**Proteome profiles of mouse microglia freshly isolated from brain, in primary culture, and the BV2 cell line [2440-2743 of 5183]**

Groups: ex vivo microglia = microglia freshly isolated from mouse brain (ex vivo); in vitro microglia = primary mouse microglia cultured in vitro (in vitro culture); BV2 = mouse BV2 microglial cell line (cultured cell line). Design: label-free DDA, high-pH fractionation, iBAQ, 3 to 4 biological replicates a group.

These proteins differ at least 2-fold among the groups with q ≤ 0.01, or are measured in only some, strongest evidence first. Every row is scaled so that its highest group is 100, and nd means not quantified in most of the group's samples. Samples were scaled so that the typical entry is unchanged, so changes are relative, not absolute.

| gene name | name | ex vivo microglia | in vitro microglia | BV2 |
| --- | --- | --- | --- | --- |
| Vps72 | Vacuolar protein sorting-associated protein 72 homolog | 100 | 28 | 13 |
| Prpf31 | U4/U6 small nuclear ribonucleoprotein Prp31 | 100 | 21 | 57 |
| Toe1 | Target of EGR1 protein 1 | 100 | 20 | 21 |
| Elovl5 | Very long chain fatty acid elongase 5 | 25 | 11 | 100 |
| Usp3 | Ubiquitin carboxyl-terminal hydrolase 3 | 100 | 14 | 15 |
| Mettl16 | RNA N(6)-adenosine-methyltransferase METTL16 | 100 | 20 | 75 |
| Stxbp2 | Syntaxin-binding protein 2 | 25 | 79 | 100 |
| Timm23 | Mitochondrial import inner membrane translocase subunit Tim23 | 13 | 43 | 100 |
| Nutf2 | Nuclear transport factor 2 | 100 | 12 | 60 |
| Usp15 | Ubiquitin carboxyl-terminal hydrolase 15 | 21 | 100 | 86 |
| Bhlhe41 | Class E basic helix-loop-helix protein 41 | 100 | nd | 11 |
| Nudc | Nuclear migration protein nudC | 24 | 52 | 100 |
| Cpsf7 | Cleavage and polyadenylation specificity factor subunit 7 | 100 | 19 | 21 |
| Ddx23 | Probable ATP-dependent RNA helicase DDX23 | 100 | 27 | 29 |
| Mbd1 | Methyl-CpG-binding domain protein 1 | 100 | 12 | 23 |
| Ethe1 | Persulfide dioxygenase ETHE1, mitochondrial | 24 | 78 | 100 |
| Scrn3 | Secernin-3 | 100 | 15 | 17 |
| Sh3bgrl | Adapter Sh3bgrl | 16 | 15 | 100 |
| Pitpnc1 | Cytoplasmic phosphatidylinositol transfer protein 1 | 91 | 100 | 17 |
| Tmem209 | Transmembrane protein 209 | 100 | 16 | 54 |
| Coq3 | Ubiquinone biosynthesis O-methyltransferase, mitochondrial | 13 | 28 | 100 |
| Bckdha | 2-oxoisovalerate dehydrogenase subunit alpha, mitochondrial | 25 | 17 | 100 |
| Smndc1 | Survival of motor neuron-related-splicing factor 30 | 100 | 17 | 40 |
| Abat | 4-aminobutyrate aminotransferase, mitochondrial | 100 | 18 | nd |
| Atp1b3 | Sodium/potassium-transporting ATPase subunit beta-3 | 17 | 100 | 53 |
| Wdr37 | WD repeat-containing protein 37 | 88 | 100 | 24 |
| Ppih | Peptidyl-prolyl cis-trans isomerase H | 100 | 22 | 54 |
| Slc25a26 | Mitochondrial S-adenosylmethionine carrier protein | 9 | 44 | 100 |
| Gstm2 | Glutathione S-transferase Mu 2 | 34 | 20 | 100 |
| Flad1 | FAD synthase | 18 | 27 | 100 |
| Ppm1g | Protein phosphatase 1G | 100 | 25 | 33 |
| Ccdc97 | Coiled-coil domain-containing protein 97 | 100 | 15 | 46 |
| Ppib | Peptidyl-prolyl cis-trans isomerase B | 38 | 100 | 24 |
| Snrpd2 | Small nuclear ribonucleoprotein Sm D2 | 100 | 36 | 20 |
| Hnrnpr | Heterogeneous nuclear ribonucleoprotein Q | 100 | 36 | 27 |
| Lcat | Phosphatidylcholine-sterol acyltransferase | 26 | 100 | 7 |
| Sumf2 | Inactive C-alpha-formylglycine-generating enzyme 2 | 18 | 100 | 90 |
| Cyb5a | Cytochrome b5 | 100 | 14 | 49 |
| Rab32 | Ras-related protein Rab-32 | 22 | 100 | 46 |
| Scamp3 | Secretory carrier-associated membrane protein 3 | 14 | 84 | 100 |
| Ddx46 | Probable ATP-dependent RNA helicase DDX46 | 100 | 21 | 30 |
| Sfxn1 | Sideroflexin-1 | 26 | 27 | 100 |
| Iap | IgE-binding protein | 100 | 30 | 13 |
| Med1 | Mediator of RNA polymerase II transcription subunit 1 | 100 | 16 | 37 |
| Rap1b | Ras-related protein Rap-1b | 58 | 100 | 24 |
| Hnrnpc | Heterogeneous nuclear ribonucleoproteins C1/C2 | 100 | 43 | 25 |
| Rida | 2-iminobutanoate/2-iminopropanoate deaminase | 100 | 23 | 20 |
| Coa3 | Cytochrome c oxidase assembly factor 3 homolog, mitochondrial | 19 | 11 | 100 |
| Polr3f | DNA-directed RNA polymerase III subunit RPC6 | 100 | 7 | 36 |
| Rgn | Regucalcin | nd | 100 | 6 |
| Kctd21 | BTB/POZ domain-containing protein KCTD21 | 100 | 94 | 17 |
| Bst1 | ADP-ribosyl cyclase/cyclic ADP-ribose hydrolase 2 | nd | 100 | 10 |
| Hmbox1 | Homeobox-containing protein 1 | 100 | 18 | 9 |
| Tbc1d8b | TBC1 domain family member 8B | 13 | 100 | 53 |
| Psmb10 | Proteasome subunit beta type-10 | 100 | 61 | 20 |
| Coil | Coilin | 100 | 11 | 34 |
| Mtch2 | Mitochondrial carrier homolog 2 | 23 | 42 | 100 |
| Plaur | Urokinase plasminogen activator surface receptor | nd | 100 | 13 |
| Fbxl17 | F-box/LRR-repeat protein 17 | 100 | nd | 12 |
| Mrps6 | Small ribosomal subunit protein bS6m | 15 | 38 | 100 |
| Tacc1 | Transforming acidic coiled-coil-containing protein 1 | 100 | 35 | 18 |
| Rufy3 | Protein RUFY3 | 23 | 100 | 63 |
| Fam136a | Protein FAM136A | 16 | 21 | 100 |
| Scamp1 | Secretory carrier-associated membrane protein 1 | 26 | 100 | 61 |
| Polr2b | DNA-directed RNA polymerase II subunit RPB2 | 100 | 29 | 28 |
| Zfyve16 | Zinc finger FYVE domain-containing protein 16 | 8 | 32 | 100 |
| Slc8a1 | Sodium/calcium exchanger 1 | 12 | 100 | 6 |
| Mon1b | Vacuolar fusion protein MON1 homolog B | 13 | 100 | 49 |
| Utp15 | U3 small nucleolar RNA-associated protein 15 homolog | 32 | 22 | 100 |
| Fcgr3 | Low affinity immunoglobulin gamma Fc region receptor III | 16 | 100 | 20 |
| Mrps16 | Small ribosomal subunit protein bS16m | 19 | 17 | 100 |
| Mob1a | MOB kinase activator 1A | 100 | 67 | 22 |
| Stk11 | Serine/threonine-protein kinase STK11 | 13 | 100 | 31 |
| Eif2ak2 | Interferon-induced, double-stranded RNA-activated protein kinase | 14 | 100 | 38 |
| Rasa3 | Ras GTPase-activating protein 3 | 21 | 100 | 44 |
| Mbip | MAP3K12-binding inhibitory protein 1 | 100 | nd | 12 |
| Atp8a2 | Phospholipid-transporting ATPase IB | 100 | 18 | 8 |
| Rrs1 | Ribosome biogenesis regulatory protein homolog | 33 | 11 | 100 |
| Ndufa4 | Cytochrome c oxidase subunit NDUFA4 | 92 | 21 | 100 |
| Slc25a35 | Solute carrier family 25 member 35 | 100 | 9 | nd |
| Ppp1r8 | Nuclear inhibitor of protein phosphatase 1 | 100 | 24 | 40 |
| Mt2 | Metallothionein-2 | 16 | 15 | 100 |
| Chchd1 | Small ribosomal subunit protein mS37 | 7 | 100 | 70 |
| Pabpn1 | Polyadenylate-binding protein 2 | 100 | 41 | 24 |
| Smurf1 | E3 ubiquitin-protein ligase SMURF1 | 9 | 100 | 49 |
| Arsk | Arylsulfatase K | nd | 100 | 13 |
| Jup | Junction plakoglobin | 42 | 100 | 6 |
| Klf13 | Krueppel-like factor 13 | 100 | nd | 11 |
| Ppil2 | RING-type E3 ubiquitin-protein ligase PPIL2 | 100 | 25 | 18 |
| Gart | Trifunctional purine biosynthetic protein adenosine-3 | 23 | 37 | 100 |
| Galnt1 | Polypeptide N-acetylgalactosaminyltransferase 1 | 100 | 30 | 15 |
| Smim12 | Small integral membrane protein 12 | 20 | 14 | 100 |
| Golga2 | Golgin subfamily A member 2 | 100 | 43 | 21 |
| Pitpna | Phosphatidylinositol transfer protein alpha isoform | 31 | 100 | 24 |
| Npat | Protein NPAT | 100 | nd | 8 |
| Ezh1 | Histone-lysine N-methyltransferase EZH1 | 100 | 15 | 18 |
| Cd40 | Tumor necrosis factor receptor superfamily member 5 | nd | 12 | 100 |
| Pbxip1 | Pre-B-cell leukemia transcription factor-interacting protein 1 | 25 | 100 | 13 |
| Eml2 | Echinoderm microtubule-associated protein-like 2 | 21 | 56 | 100 |
| Gltp | Glycolipid transfer protein | 61 | 100 | 22 |
| Acod1 | Cis-aconitate decarboxylase | nd | 18 | 100 |
| Nup214 | Nuclear pore complex protein Nup214 | 100 | 23 | 73 |
| Tomm22 | Mitochondrial import receptor subunit TOM22 homolog | 14 | nd | 100 |
| Mtmr6 | Phosphatidylinositol-3,5-bisphosphate 3-phosphatase MTMR6 | 59 | 100 | 16 |
| Eif3k | Eukaryotic translation initiation factor 3 subunit K | 26 | 16 | 100 |
| Gkap1 | G kinase-anchoring protein 1 | 11 | 8 | 100 |
| Rngtt | mRNA-capping enzyme | 100 | 19 | 18 |
| Zranb2 | Zinc finger Ran-binding domain-containing protein 2 | 100 | 24 | 29 |
| Tns3 | Tensin-3 | 26 | 100 | 32 |
| Chd1 | Chromodomain-helicase-DNA-binding protein 1 | 100 | 18 | 40 |
| Bin3 | Bridging integrator 3 | 8 | 30 | 100 |
| Lta4h | Leukotriene A-4 hydrolase | 100 | 49 | 25 |
| Pts | 6-pyruvoyl tetrahydrobiopterin synthase | 100 | 39 | 21 |
| G6pdx | Glucose-6-phosphate 1-dehydrogenase X | 27 | 100 | 68 |
| Ntmt1 | N-terminal Xaa-Pro-Lys N-methyltransferase 1 | 17 | 16 | 100 |
| Elavl1 | ELAV-like protein 1 | 100 | 38 | 28 |
| Imp4 | U3 small nucleolar ribonucleoprotein protein IMP4 | 56 | 15 | 100 |
| Pfdn4 | Prefoldin subunit 4 | 29 | 17 | 100 |
| Slc35a2 | UDP-galactose translocator | 23 | 100 | 10 |
| Actr1b | Beta-centractin | 26 | 100 | 53 |
| Vps39 | Vam6/Vps39-like protein | 19 | 66 | 100 |
| Fam151b | Protein FAM151B | 100 | 19 | 15 |
| Thoc5 | THO complex subunit 5 homolog | 100 | 21 | 36 |
| Rnf31 | E3 ubiquitin-protein ligase RNF31 | 28 | 100 | 18 |
| Serinc3 | Serine incorporator 3 | 100 | 24 | 12 |
| Pisd | Phosphatidylserine decarboxylase proenzyme, mitochondrial | 14 | 32 | 100 |
| Epn1 | Epsin-1 | 87 | 100 | 22 |
| Arb2a | Cotranscriptional regulator ARB2A | 100 | 26 | 21 |
| Wbp11 | WW domain-binding protein 11 | 100 | 27 | 23 |
| Mdh1 | Malate dehydrogenase, cytoplasmic | 100 | 32 | 21 |
| Cbl | E3 ubiquitin-protein ligase CBL | 24 | 100 | 26 |
| Dhx8 | ATP-dependent RNA helicase DHX8 | 100 | 22 | 20 |
| Hmg20a | High mobility group protein 20A | 100 | 22 | 25 |
| Nsrp1 | Nuclear speckle splicing regulatory protein 1 | 100 | 8 | 14 |
| Cgnl1 | Cingulin-like protein 1 | 7 | 100 | 64 |
| Col9a1 | Collagen alpha-1(IX) chain | nd | 100 | 8 |
| Dnajc10 | DnaJ homolog subfamily C member 10 | 20 | 69 | 100 |
| Slc12a9 | Solute carrier family 12 member 9 | 64 | 100 | 20 |
| Scd2 | Stearoyl-CoA desaturase 2 | 8 | nd | 100 |
| Ndc1 | Nucleoporin NDC1 | 47 | 19 | 100 |
| Msn | Moesin | 41 | 100 | 26 |
| Cwc22 | Pre-mRNA-splicing factor CWC22 homolog | 100 | 18 | 39 |
| Sorbs1 | Sorbin and SH3 domain-containing protein 1 | 100 | 11 | 87 |
| Ttc39b | Tetratricopeptide repeat protein 39B | 15 | 100 | 29 |
| Ctbp2 | C-terminal-binding protein 2 | 100 | 45 | 23 |
| Tes | Testin | 24 | 65 | 100 |
| Gtf3c3 | General transcription factor IIIC, polypeptide 3 | 100 | 21 | 36 |
| Phykpl | 5-phosphohydroxy-L-lysine phospho-lyase | 25 | 14 | 100 |
| Polr2a | DNA-directed RNA polymerase II subunit RPB1 | 100 | 21 | 23 |
| Zbtb8os | Protein archease | 100 | 10 | 74 |
| Zdhhc6 | Palmitoyltransferase ZDHHC6 | 6 | 40 | 100 |
| Gapdh | Glyceraldehyde-3-phosphate dehydrogenase | 58 | 100 | 26 |
| Glrx3 | Glutaredoxin-3 | 27 | 55 | 100 |
| Rbm27 | RNA-binding protein 27 | 100 | 22 | 29 |
| Rbx1 | E3 ubiquitin-protein ligase RBX1 | 100 | 24 | 69 |
| Ammecr1l | AMMECR1-like protein | 32 | 7 | 100 |
| Snw1 | SNW domain-containing protein 1 | 100 | 26 | 35 |
| Arl1 | ADP-ribosylation factor-like protein 1 | 24 | 100 | 62 |
| Wdr45 | WD repeat domain phosphoinositide-interacting protein 4 | 13 | 19 | 100 |
| Nup35 | Nucleoporin NUP35 | 100 | 21 | 41 |
| Ring1 | E3 ubiquitin-protein ligase RING1 | 100 | 21 | 12 |
| Atp6v0c | V-type proton ATPase 16 kDa proteolipid subunit c | 74 | 100 | 16 |
| Efhd2 | EF-hand domain-containing protein D2 | 100 | 97 | 28 |
| Zzef1 | Zinc finger ZZ-type and EF-hand domain-containing protein 1 | 31 | 100 | 14 |
| Mrps15 | Small ribosomal subunit protein uS15m | 14 | 73 | 100 |
| Iqcb1 | IQ calmodulin-binding motif-containing protein 1 | 15 | 6 | 100 |
| Parp10 | Protein mono-ADP-ribosyltransferase PARP10 | 17 | 100 | 35 |
| Cdk4 | Cyclin-dependent kinase 4 | 46 | 21 | 100 |
| Xpnpep3 | Xaa-Pro aminopeptidase 3 | 42 | 15 | 100 |
| Mrps17 | Small ribosomal subunit protein uS17m | 9 | 21 | 100 |
| Smarcd1 | SWI/SNF-related matrix-associated actin-dependent regulator of chromatin subfamily D member 1 | 100 | 16 | 16 |
| Tango6 | Transport and Golgi organization protein 6 homolog | 11 | 9 | 100 |
| Sde2 | Splicing regulator SDE2 | 100 | 14 | 49 |
| Tbp/Tbpl2 | TATA-box-binding protein | 100 | 19 | 20 |
| Fez2 | Fasciculation and elongation protein zeta-2 | 100 | 95 | 21 |
| Rapgef6 | Rap guanine nucleotide exchange factor (GEF) 6 | 100 | 10 | 53 |
| Ctsz | Cathepsin Z | 30 | 100 | 86 |
| Bclaf1 | Bcl-2-associated transcription factor 1 | 100 | 22 | 42 |
| Riok3 | Serine/threonine-protein kinase RIO3 | 16 | 100 | 65 |
| Slc35b1 | Solute carrier family 35 member B1 | 7 | 20 | 100 |
| Pgam1 | Phosphoglycerate mutase 1 | 25 | 100 | 82 |
| Ccar1 | Cell division cycle and apoptosis regulator protein 1 | 100 | 17 | 16 |
| Ezr | Ezrin | 7 | 100 | 33 |
| Agap3 | Arf-GAP with GTPase, ANK repeat and PH domain-containing protein 3 | 21 | 100 | 89 |
| Tars1 | Threonine--tRNA ligase 1, cytoplasmic | 22 | 34 | 100 |
| Cdk2 | Cyclin-dependent kinase 2 | 15 | 20 | 100 |
| Prps1 | Ribose-phosphate pyrophosphokinase 1 | 37 | 17 | 100 |
| Smarcad1 | SWI/SNF-related matrix-associated actin-dependent regulator of chromatin subfamily A containing DEAD/H box 1 | 100 | 17 | 83 |
| Gpbp1 | Vasculin | 10 | nd | 100 |
| Itpkc | Inositol-trisphosphate 3-kinase C | 6 | 50 | 100 |
| Gnptg | N-acetylglucosamine-1-phosphotransferase subunit gamma | 12 | 11 | 100 |
| Ythdc2 | 3'-5' RNA helicase YTHDC2 | 42 | 11 | 100 |
| Ccny | Cyclin-Y | 11 | 100 | 40 |
| Tapbp | Tapasin | 25 | 100 | 47 |
| Rxra | Retinoic acid receptor RXR-alpha | 100 | 22 | 59 |
| Mrpl45 | Large ribosomal subunit protein mL45 | 7 | 23 | 100 |
| Rrp1 | Ribosomal RNA processing protein 1 homolog A | 27 | 15 | 100 |
| Rbm12 | RNA-binding protein 12 | 100 | 32 | 23 |
| Zcrb1 | Zinc finger CCHC-type and RNA-binding motif-containing protein 1 | 100 | 8 | 12 |
| Kifc1 | Kinesin-like protein KIFC1 | 12 | nd | 100 |
| Arap3 | Arf-GAP with Rho-GAP domain, ANK repeat and PH domain-containing protein 3 | 100 | 94 | 21 |
| Thoc3 | THO complex subunit 3 | 100 | 13 | 41 |
| Trpm7 | Transient receptor potential cation channel subfamily M member 7 | 8 | 23 | 100 |
| Arhgap1 | Rho GTPase-activating protein 1 | 23 | 100 | 76 |
| Ttc14 | Tetratricopeptide repeat protein 14 | 100 | nd | 9 |
| Timm13 | Mitochondrial import inner membrane translocase subunit Tim13 | 7 | 8 | 100 |
| Sh3bp2 | SH3 domain-binding protein 2 | 34 | 100 | 15 |
| Coro1a | Coronin-1A | 100 | 80 | 27 |
| Pum3 | Pumilio homolog 3 | 29 | 21 | 100 |
| Parp9 | Protein mono-ADP-ribosyltransferase PARP9 | 29 | 100 | 24 |
| Idnk | Probable gluconokinase | 8 | nd | 100 |
| Dbr1 | Lariat debranching enzyme | 100 | 19 | 34 |
| Wtap | Pre-mRNA-splicing regulator WTAP | 100 | 21 | 44 |
| Eeig2 | EEIG family member 2 | 100 | 18 | nd |
| Sri | Sorcin | 100 | 41 | 19 |
| Cttnbp2nl | CTTNBP2 N-terminal-like protein | 36 | 100 | 22 |
| Tmem260 | Protein O-mannosyl-transferase TMEM260 | 100 | 27 | 12 |
| Nqo1 | NAD(P)H dehydrogenase [quinone] 1 | 17 | 100 | nd |
| Septin9 | Septin-9 | 22 | 100 | 69 |
| Brms1 | Breast cancer metastasis-suppressor 1 homolog | 100 | 25 | 14 |
| Trir | Telomerase RNA component interacting RNase | 100 | 22 | 31 |
| Dpp7 | Dipeptidyl peptidase 2 | 20 | 100 | 77 |
| Snx20 | Sorting nexin-20 | 100 | 31 | 15 |
| Capn2 | Calpain-2 catalytic subunit | 23 | 100 | 62 |
| Chka | Choline kinase alpha | 7 | 100 | 62 |
| Bloc1s6 | Biogenesis of lysosome-related organelles complex 1 subunit 6 | nd | 16 | 100 |
| Dock8 | Dedicator of cytokinesis protein 8 | 45 | 100 | 21 |
| Utp6 | U3 small nucleolar RNA-associated protein 6 homolog | 64 | 17 | 100 |
| Micos13 | MICOS complex subunit MIC13 | 12 | 57 | 100 |
| Rad23a | UV excision repair protein RAD23 homolog A | 100 | 22 | 30 |
| Rbm4 | RNA-binding protein 4 | 100 | 20 | 42 |
| Ugt1a7 | UDP-glucuronosyltransferase 1A7 | 68 | 100 | 25 |
| Uchl5 | Ubiquitin carboxyl-terminal hydrolase isozyme L5 | 24 | 46 | 100 |
| Akap8l | A-kinase anchor protein 8-like | 100 | 35 | 18 |
| Cyhr1 | Cysteine and histidine-rich protein 1 | 100 | 41 | 19 |
| Xpo7 | Exportin-7 | 100 | 27 | 26 |
| Cd47 | Leukocyte surface antigen CD47 | 19 | 100 | 15 |
| Sf3b2 | Splicing factor 3B subunit 2 | 100 | 31 | 27 |
| Tmem164 | Transmembrane protein 164 | nd | 14 | 100 |
| Rap1gds1 | Rap1 GTPase-GDP dissociation stimulator 1 | 100 | 99 | 27 |
| Mybbp1a | Myb-binding protein 1A | 75 | 27 | 100 |
| Nbr1 | Next to BRCA1 gene 1 protein | 5 | 100 | 75 |
| Osbpl9 | Oxysterol-binding protein-related protein 9 | 25 | 100 | 34 |
| Sf3a2 | Splicing factor 3A subunit 2 | 100 | 17 | 27 |
| Slc4a1ap | Solute carrier family 4 (anion exchanger), member 1, adaptor protein | 100 | 21 | 54 |
| Pfkl | ATP-dependent 6-phosphofructokinase, liver type | 29 | 100 | 50 |
| Clec11a | C-type lectin domain family 11 member A | nd | 100 | 8 |
| Mtatp8 | ATP synthase F(0) complex subunit 8 | 85 | 21 | 100 |
| Paics | Bifunctional phosphoribosylaminoimidazole carboxylase/phosphoribosylaminoimidazole succinocarboxamide synthetase | 24 | 28 | 100 |
| Smug1 | Single-strand selective monofunctional uracil DNA glycosylase | 100 | 7 | 68 |
| Rnf141 | RING finger protein 141 | 100 | nd | 12 |
| Prnp | Major prion protein | 25 | 100 | 9 |
| Sts | Steryl-sulfatase | 53 | 100 | 22 |
| Tut4 | Terminal uridylyltransferase 4 | 30 | 14 | 100 |
| Vamp3 | Vesicle-associated membrane protein 3 | 100 | 76 | 22 |
| Man2c1 | Alpha-mannosidase 2C1 | 98 | 100 | 27 |
| Ccnt1 | Cyclin-T1 | 52 | 13 | 100 |
| Rcsd1 | CapZ-interacting protein | 81 | 100 | 22 |
| G3bp1 | Ras GTPase-activating protein-binding protein 1 | 22 | 36 | 100 |
| Hira | Protein HIRA | 100 | 20 | 15 |
| Dicer1 | Endoribonuclease Dicer | 15 | 52 | 100 |
| Zhx3 | Zinc fingers and homeoboxes protein 3 | 100 | nd | 17 |
| Trim34a | E3 ubiquitin-protein ligase TRIM34A | 19 | 100 | nd |
| Trim30a | Tripartite motif-containing protein 30A | 16 | 100 | nd |
| Usp14 | Ubiquitin carboxyl-terminal hydrolase 14 | 28 | 64 | 100 |
| Nin | Ninein | 100 | 13 | 12 |
| Gipc1 | PDZ domain-containing protein GIPC1 | 22 | 69 | 100 |
| Szrd1 | SUZ RNA-binding domain-containing | 26 | 100 | 69 |
| Arhgef2 | Rho guanine nucleotide exchange factor 2 | 25 | 100 | 73 |
| Tada3 | Transcriptional adapter 3 | 18 | 100 | 10 |
| Mbtd1 | MBT domain-containing protein 1 | 100 | 19 | 9 |
| Baz1a | Bromodomain adjacent to zinc finger domain protein 1A | 100 | 21 | 86 |
| Rpusd3 | Mitochondrial mRNA pseudouridine synthase Rpusd3 | 16 | 10 | 100 |
| Nasp | Nuclear autoantigenic sperm protein | 29 | 16 | 100 |
| Tnrc6b | Trinucleotide repeat-containing gene 6B protein | 100 | 39 | 13 |
| Hspbap1 | HSPB1-associated protein 1 | 41 | 14 | 100 |
| Gatd3 | Glutamine amidotransferase-like class 1 domain-containing protein 3, mitochondrial | 100 | 56 | 28 |
| Pja2 | E3 ubiquitin-protein ligase Praja-2 | 16 | 16 | 100 |
| Pik3r5 | Phosphoinositide 3-kinase regulatory subunit 5 | 100 | 66 | 16 |
| Sdhaf4 | Succinate dehydrogenase assembly factor 4, mitochondrial | 15 | nd | 100 |
| Llph | Protein LLP homolog | 15 | 49 | 100 |
| Nudt7 | Peroxisomal coenzyme A diphosphatase NUDT7 | 67 | 11 | 100 |
| Apaf1 | Apoptotic protease-activating factor 1 | 22 | 45 | 100 |
| Smpd1 | Sphingomyelin phosphodiesterase | 100 | 14 | 15 |
| Hpcal1 | Hippocalcin-like protein 1 | 16 | 71 | 100 |
| Ilf2 | Interleukin enhancer-binding factor 2 | 100 | 39 | 30 |
| Wdr54 | WD repeat-containing protein 54 | 13 | nd | 100 |
| Mrpl28 | Large ribosomal subunit protein bL28m | 10 | 22 | 100 |
| Scaf8 | SR-related and CTD-associated factor 8 | 100 | 23 | 22 |
| Anxa6 | Annexin A6 | 33 | 100 | 26 |
| Sf3a3 | Splicing factor 3A subunit 3 | 100 | 27 | 30 |
| Rfc1 | Replication factor C subunit 1 | 88 | 12 | 100 |
| Mgme1 | Mitochondrial genome maintenance exonuclease 1 | 19 | 6 | 100 |
| Tuba1b | Tubulin alpha-1B chain | 100 | 48 | 30 |
| Krt8 | Keratin, type II cytoskeletal 8 | 21 | 100 | nd |
| Clcn7 | H(+)/Cl(-) exchange transporter 7 | 22 | 100 | 37 |
| Vamp7 | Vesicle-associated membrane protein 7 | 21 | 100 | 70 |
| Nup88 | Nuclear pore complex protein Nup88 | 100 | 26 | 74 |
| Ints3 | Integrator complex subunit 3 | 100 | 22 | 37 |
| Tmem161b | Transmembrane protein 161B | 5 | 16 | 100 |
| Senp1 | Sentrin-specific protease 1 | 100 | 10 | 50 |
| Map1b | Microtubule-associated protein 1B | 43 | 100 | 18 |
| Tg | Thyroglobulin | nd | 100 | 7 |
| Xylb | Xylulose kinase | 100 | 15 | 51 |